Central carbon and nucleotide metabolites in wild-type and AMPK-knockout mouse bone marrow-derived macrophages over 24 hours of LPS stimulation

Macrophages derived from the bone marrow of wild-type mice and of mice lacking AMP-activated protein kinase (AMPK) were stimulated with bacterial lipopolysaccharide (LPS) and harvested before stimulation and at 3, 6, 12, 18 and 24 hours. LPS signals through Toll-like receptor 4 and drives macrophages toward an inflammatory state with increased glycolysis and a rewired TCA cycle. AMPK is the cell's energy sensor, activated when AMP rises relative to ATP, and it generally restrains anabolic and inflammatory metabolism. Glycolytic, pentose phosphate and TCA cycle intermediates and cofactors were quantified.

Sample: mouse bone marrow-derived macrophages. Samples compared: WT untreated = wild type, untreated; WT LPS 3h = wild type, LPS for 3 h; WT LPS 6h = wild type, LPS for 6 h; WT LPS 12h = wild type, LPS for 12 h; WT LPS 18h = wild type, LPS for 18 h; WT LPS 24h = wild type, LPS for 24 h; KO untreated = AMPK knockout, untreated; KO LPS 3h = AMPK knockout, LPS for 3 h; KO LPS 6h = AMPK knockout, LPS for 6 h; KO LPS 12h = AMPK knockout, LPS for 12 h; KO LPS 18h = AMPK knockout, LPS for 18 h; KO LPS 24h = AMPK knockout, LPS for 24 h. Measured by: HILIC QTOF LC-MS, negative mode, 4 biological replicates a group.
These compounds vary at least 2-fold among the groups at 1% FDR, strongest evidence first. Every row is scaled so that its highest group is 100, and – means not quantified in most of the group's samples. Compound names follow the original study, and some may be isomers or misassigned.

Metabolite,WT untreated,WT LPS 3h,WT LPS 6h,WT LPS 12h,WT LPS 18h,WT LPS 24h,KO untreated,KO LPS 3h,KO LPS 6h,KO LPS 12h,KO LPS 18h,KO LPS 24h
Phosphoenolpyruvic acid,2,7,19,51,62,100,<1,2,13,38,56,82
Sedoheptulose 7-phosphate,17,36,39,67,73,100,14,18,16,27,43,55
2-Phosphoglyceric acid or 3-Phosphoglyceric acid,13,69,78,64,56,100,12,33,33,50,58,53
Acetyl-CoA,21,33,36,57,66,74,24,22,30,41,60,100
Pentose phosphate,12,29,38,37,41,60,23,38,42,54,100,64
Hexose phosphate,31,62,70,72,65,100,27,44,40,42,63,68
NADH,34,100,76,53,41,49,25,39,48,52,40,47
Malic acid,38,100,58,45,40,44,41,61,63,59,63,59

Phosphoenolpyruvate climbs steadily in both genotypes, from near baseline to a peak at 24 hours, while sedoheptulose 7-phosphate and hexose phosphates rise more in wild-type than in knockout cells by 24 hours. NADH and malate instead peak early, at 3 hours of LPS in wild-type cells, without a comparable early peak in the knockout. Acetyl-CoA is highest in knockout cells at 24 hours.